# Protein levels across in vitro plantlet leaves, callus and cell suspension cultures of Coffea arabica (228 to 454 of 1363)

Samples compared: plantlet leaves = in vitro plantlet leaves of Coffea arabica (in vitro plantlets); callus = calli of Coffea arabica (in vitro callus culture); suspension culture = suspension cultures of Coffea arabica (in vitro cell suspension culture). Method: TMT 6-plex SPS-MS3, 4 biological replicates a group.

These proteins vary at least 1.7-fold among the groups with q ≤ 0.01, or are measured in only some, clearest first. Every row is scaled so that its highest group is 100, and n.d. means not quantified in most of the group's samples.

gene_or_accession,name,matched_species,plantlet leaves,callus,suspension culture
petD,Cytochrome b6-f complex subunit 4,Nymphaea alba,100,20,5
CDP06328,"Chlorophyll a-b binding protein 21, chloroplastic",,100,20,8
CDP02680,,,100,26,16
CDP08838,Remorin,,100,51,13
CDP03995,UDP-glycosyltransferase 74G1,,19,83,100
CDP15015,"Malate synthase, glyoxysomal",,18,100,83
CDP06868,Secoisolariciresinol dehydrogenase,,11,24,100
CDP04367,"Chlorophyll a-b binding protein 6A, chloroplastic",,100,8,5
CDP03629,"Chloroplast stem-loop binding protein of 41 kDa a, chloroplastic",,100,19,8
CDP03348,,,17,44,100
CDP16439,Peroxidase 12,,100,27,18
CDP15235,,,31,21,100
CDP04687,"Magnesium-chelatase subunit ChlI, chloroplastic",,100,28,16
CDP10519,"Adenylate kinase 5, chloroplastic",,100,27,10
CDO97479,Beta-xylosidase/alpha-L-arabinofuranosidase 2,,28,100,11
CDP07025,,,100,14,9
CDP19847,Glutamate dehydrogenase A,,20,31,100
GAPA1,"Glyceraldehyde-3-phosphate dehydrogenase GAPA1, chloroplastic",Arabidopsis thaliana,100,33,19
CDO97904,"Beta-fructofuranosidase, insoluble isoenzyme CWINV3",,14,100,78
P45582,Beta-galactosidase,Asparagus officinalis,42,100,12
CDP17748,Nectarin-1,,17,100,60
psbA,Photosystem II protein D1,Coffea arabica,100,28,18
CDP10711,Patellin-3,,29,100,25
CDP08669,,,14,100,89
P27774,"Phosphoribulokinase, chloroplastic",Mesembryanthemum crystallinum,100,18,8
CDP06084,"Heme-binding-like protein At3g10130, chloroplastic",,100,22,11
CDP05887,"Protochlorophyllide reductase, chloroplastic",,100,21,7
CDP18975,"Light-regulated protein 1, chloroplastic",,100,13,7
CDP10970,,,100,40,24
CDP21533,,,100,55,19
CDP01546,,,100,20,10
CDP20135,,,100,23,12
CDP07308,,,100,25,16
CDP03634,"Ribosome-recycling factor, chloroplastic",,100,16,11
CDP10240,Probable 2-oxoacid dependent dioxygenase,,20,59,100
CDP09902,,,100,21,12
CDO98021,"Protein CURVATURE THYLAKOID 1C, chloroplastic",,100,7,3
rpl22,Large ribosomal subunit protein uL22c,Coffea arabica,100,14,9
CDP13794,,,100,14,10
CAB7,"Chlorophyll a-b binding protein 7, chloroplastic",Nicotiana tabacum,100,14,4
CDP15352,"Peroxiredoxin-2E, chloroplastic",,100,26,21
CDP06951,Flagellar radial spoke protein 5,,100,25,15
CDP05012,Cytochrome b5 isoform E,,25,77,100
CDO99039,Linoleate 9S-lipoxygenase 5,,100,78,21
CDP01046,,,25,100,71
CDO99512,Dormancy-associated protein homolog 1,,100,77,21
rpl2-B,Large ribosomal subunit protein uL2cy,Coffea arabica,100,24,15
rbcL,Ribulose bisphosphate carboxylase large chain,Monarda didyma,100,21,8
CDP16744,"Cytochrome b-c1 complex subunit Rieske, mitochondrial",,100,45,19
psbB,Photosystem II CP47 reaction center protein,Populus alba,100,27,12
CDP07111,Aquaporin PIP2-2,,38,100,19
CDP15270,Probable pectinesterase/pectinesterase inhibitor 40,,100,32,13
XMT1,7-methylxanthosine synthase 1,Coffea arabica,100,26,11
CDP19374,"Ribulose-phosphate 3-epimerase, chloroplastic",,100,22,16
CDP05910,"Thioredoxin M4, chloroplastic",,100,13,9
CDP10817,,,26,50,100
CDO98516,,,100,34,19
CDP11239,,,17,81,100
CDP17035,"Protein translocase subunit SecA, chloroplastic",,100,21,15
CDP06107,,,100,29,24
CDP10698,Germin-like protein subfamily 1 member 14,,10,100,27
psaB,Photosystem I P700 chlorophyll a apoprotein A2,Coffea arabica,100,24,13
CDP02212,,,18,100,30
CDP03042,"Peroxiredoxin Q, chloroplastic",,100,22,13
CDP11250,"Glycine cleavage system H protein 2, mitochondrial",,25,81,100
CDP05641,"Photosystem I reaction center subunit psaK, chloroplastic",,100,32,19
CDP06184,,,100,24,10
CDP11514,,,9,100,85
CDP08481,Serine--glyoxylate aminotransferase,,100,24,13
CDP20847,,,100,16,11
CDP08269,"UDP-sulfoquinovose synthase, chloroplastic",,100,60,23
CDP16490,"Heat shock 70 kDa protein, mitochondrial",,100,37,22
CDP04950,,,100,32,19
CDP15047,,,100,24,12
CDO99943,Cytosolic sulfotransferase 6,,100,51,24
CDP18857,Aspartyl protease family protein At5g10770,,18,100,26
atpA,"ATP synthase subunit alpha, chloroplastic",Lemna minor,100,28,13
psbC,Photosystem II CP43 reaction center protein,Coffea arabica,100,16,9
CDP14020,Phosphoinositide phospholipase C 2,,100,43,19
CDP19840,Trans-resveratrol di-O-methyltransferase,,100,27,17
CDP11114,"Probable plastid-lipid-associated protein 12, chloroplastic",,100,20,10
atpF,"ATP synthase subunit b, chloroplastic",Coffea arabica,100,22,17
CDP16182,Bark storage protein A,,100,19,12
CDO97146,,,22,44,100
CDP01333,Patatin-like protein 2,,100,26,12
CDP20245,Norbelladine synthase,,100,21,7
CDP09730,Alcohol dehydrogenase-like 7,,100,38,26
CDP19988,Basic endochitinase,,100,44,14
psbB,Photosystem II CP47 reaction center protein,Chlorokybus atmophyticus,100,29,10
CDP04183,,,100,14,7
CDP01294,Oryzain beta chain,,27,100,67
CDP05207,Transmembrane ascorbate ferrireductase 1,,100,39,18
CDP13790,"Glucan endo-1,3-beta-glucosidase 13",,14,100,37
CDP15780,Probable inactive purple acid phosphatase 27,,12,100,27
CDP05165,"Sec-independent protein translocase protein TATB, chloroplastic",,100,27,21
CDP20928,,,100,18,16
CDP17110,,,24,66,100
CDP18459,Glycerophosphodiester phosphodiesterase GDPD6,,20,100,31
CDP00179,"Benzaldehyde dehydrogenase, mitochondrial",,22,65,100
CDO98503,,,21,70,100
CDP11674,"Uncharacterized protein At1g32220, chloroplastic",,100,33,17
CDP04086,Apyrase,,100,19,12
CDP17284,Aspartyl protease AED3,,100,26,10
CDO97302,,,100,35,13
CDP14199,,,100,20,57
CDP12596,Berberine bridge enzyme-like 18,,8,100,72
CDP14122,Thioredoxin reductase NTRC,,100,39,23
CDO98355,,,27,39,100
CDP08484,,,100,29,25
CDO97637,,,23,82,100
CDP08969,Histone H4,,100,26,23
CDO98083,"D-glycerate 3-kinase, chloroplastic",,100,25,17
CDP10880,Basic endochitinase,,100,19,9
CDP04225,"Flavin mononucleotide hydrolase 1, chloroplatic",,100,41,23
CDP18733,"Citrate synthase 5, mitochondrial",,26,48,100
CDP06228,"PsbP domain-containing protein 6, chloroplastic",,100,23,12
CDP18241,,,6,100,90
CDP04419,"Aminomethyltransferase, mitochondrial",,100,31,19
CDP05926,Proton pump-interactor 3B,,26,61,100
CDO96854,"Protein HIGH CHLOROPHYLL FLUORESCENCE PHENOTYPE 173, chloroplastic",,100,33,18
P12782,"Phosphoglycerate kinase, chloroplastic",Triticum aestivum,100,32,15
CDP12299,,,100,18,13
CDP18584,,,100,28,19
CDP10745,12-oxophytodienoate reductase 1,,11,28,100
CDP07044,Serine carboxypeptidase-like 48,,11,100,16
CDP07266,,,100,37,20
CDP05040,Protein phosphatase 2C 57,,100,44,24
CDP02997,Plasma membrane ATPase 2,,29,100,80
CDP00624,"50S ribosomal protein L15, chloroplastic",,100,21,12
CDP13618,"Photosystem II 10 kDa polypeptide, chloroplastic",,100,21,10
CDO98292,,,11,74,100
CDP10137,"Probable plastid-lipid-associated protein 13, chloroplastic",,100,21,10
CDP10297,Probable aldo-keto reductase 2,,28,59,100
CDP14556,Glycerate dehydrogenase,,100,36,21
CDO98234,"Protein LOW PSII ACCUMULATION 3, chloroplastic",,100,31,19
CDP05663,CSC1-like protein ERD4,,100,20,15
psbB,Photosystem II CP47 reaction center protein,Fagopyrum esculentum,100,20,8
CDP19306,,,18,100,81
CDO98810,Major allergen Pru ar 1,,100,23,7
CDP01316,Subtilisin-like protease SBT3,,100,37,12
GLN2,"Glutamine synthetase, chloroplastic",Brassica napus,100,23,13
CDP01168,"ATP synthase delta chain, chloroplastic",,100,25,13
CDP13576,"Phosphoglycerate kinase, cytosolic",,26,100,37
CDP13926,"Uroporphyrinogen decarboxylase 2, chloroplastic",,100,42,27
CDP03948,Cysteine-rich repeat secretory protein 55,,27,100,40
CDP06462,AMP deaminase,,20,67,100
CDP16053,"Uncharacterized oxidoreductase At1g06690, chloroplastic",,100,26,22
CDP21817,,,30,58,100
CDO97873,Putative lipid-transfer protein DIR1,,3,100,5
CDP04248,,,100,28,15
CDP16893,Acidic endochitinase,,100,17,7
CDP16397,,,20,87,100
CDP00289,Hypersensitive-induced response protein 1,,100,54,22
CDP09547,"Ferredoxin-dependent glutamate synthase 1, chloroplastic/mitochondrial",,100,40,30
CDP17099,Probable polygalacturonase,,40,100,23
CDP03316,"Aspartate aminotransferase, cytoplasmic",,21,100,48
CDP09210,Asparagine synthetase [glutamine-hydrolyzing],,35,22,100
CDP00929,UDP-glycosyltransferase 91C1,,20,100,99
CDP14328,"Photosynthetic NDH subunit of subcomplex B 2, chloroplastic",,100,19,14
CDP06512,,,100,35,17
CDO97577,"Ferredoxin, chloroplastic",,100,37,13
CDO98178,Glycerol kinase,,25,82,100
CDO98024,"Photosystem I reaction center subunit VI, chloroplastic",,100,28,9
CDO98048,Acid phosphatase 1,,25,100,81
CDP06601,"Protein TIC 62, chloroplastic",,100,35,29
CDO98268,"Ribulose bisphosphate carboxylase/oxygenase activase, chloroplastic",,100,35,21
CDP01149,Uncharacterized oxidoreductase At4g09670,,100,41,26
CDP07006,Protein argonaute 5,,27,76,100
CDP07753,,,14,100,57
CDP11479,,,100,28,18
CDP15072,CBBY-like protein,,100,32,15
rbcL,Ribulose bisphosphate carboxylase large chain,Eriodictyon californicum,100,20,9
CDP02112,,,100,42,27
CDP12588,,,7,100,79
CDP10303,Probable aldo-keto reductase 2,,30,82,100
CDP14343,"Magnesium-protoporphyrin IX monomethyl ester [oxidative] cyclase 2, chloroplastic",,100,19,10
CDP00197,MLP-like protein 423,,100,22,83
CDP00161,2-methylene-furan-3-one reductase,,100,34,19
CDO98954,"Pyruvate, phosphate dikinase, chloroplastic",,100,20,11
CDP07872,,,14,50,100
CDP08119,2-alkenal reductase (NADP(+)-dependent),,17,83,100
CDO99114,Transmembrane emp24 domain-containing protein p24beta3,,30,77,100
CDO99259,"Plastid-lipid-associated protein 6, chloroplastic",,100,33,23
CDP02499,Triacylglycerol lipase OBL1,,100,30,21
CDP11410,Abscisic stress-ripening protein 1,,100,35,28
CDP10280,Probable aldo-keto reductase 2,,25,73,100
CDP09015,,,100,32,36
CDP02788,14-3-3-like protein GF14-C,,21,100,62
CDP09514,,,27,47,100
CDO97766,"D-3-phosphoglycerate dehydrogenase 1, chloroplastic",,100,34,28
CDP06551,Universal stress protein PHOS32,,27,100,81
CDP12590,Berberine bridge enzyme-like 21,,42,100,24
CDO99815,Malate dehydrogenase,,100,25,17
CDP11359,Aspartyl protease family protein At5g10770,,100,86,26
CDP16867,,,28,36,100
CDP07557,Anthocyanidin 3-O-glucosyltransferase 5,,25,35,100
CDO99520,"30S ribosomal protein S5, chloroplastic",,100,29,9
CDP03645,,,33,94,100
CDP10927,,,32,62,100
CDP14430,,,100,36,20
GSA1,"Glutamate-1-semialdehyde 2,1-aminomutase, chloroplastic",Glycine max,100,59,28
CDP03289,"Probable lactoylglutathione lyase, chloroplastic",,100,51,32
CDP07317,Dehydrin ERD14,,22,100,71
CDP14179,"Glucan endo-1,3-beta-glucosidase, acidic isoform PR-Q'",,100,68,8
CDP13530,"ATP synthase subunit b', chloroplastic",,100,21,8
CDO97236,Alpha-L-fucosidase 2,,48,100,33
CDP10787,Monocopper oxidase-like protein SKS1,,100,38,24
CDP03304,,,100,45,30
CDP03297,,,100,35,23
psbB,Photosystem II CP47 reaction center protein,Ranunculus macranthus,100,34,18
CDP07788,"Carotenoid 9,10(9',10')-cleavage dioxygenase 1",,100,31,20
CDP00020,,,100,25,21
CDO97205,Uncharacterized protein At4g06744,,50,100,27
CDP13207,Glutamate--glyoxylate aminotransferase 2,,100,33,33
CDP13717,Fasciclin-like arabinogalactan protein 1,,33,100,9
CDP19504,Aspartyl protease family protein At5g10770,,100,38,20
CDP07072,"RuBisCO large subunit-binding protein subunit alpha, chloroplastic",,100,33,33
CDP15849,,,32,100,78
CDP17051,"Long chain acyl-CoA synthetase 6, peroxisomal",,100,15,7
CDP07321,L-ascorbate oxidase homolog,,100,45,27
CDP02510,PI-PLC X domain-containing protein At5g67130,,22,100,23
CDP03848,"3-ketoacyl CoA thiolase 1, peroxisomal",,22,39,100
CDP20356,Probable aldo-keto reductase 4,,16,77,100
CDP17067,,,32,84,100
CDP18326,"Delta-aminolevulinic acid dehydratase 1, chloroplastic",,100,47,28
CDO98023,"30S ribosomal protein S17, chloroplastic",,100,19,11
CDP00367,,,100,30,21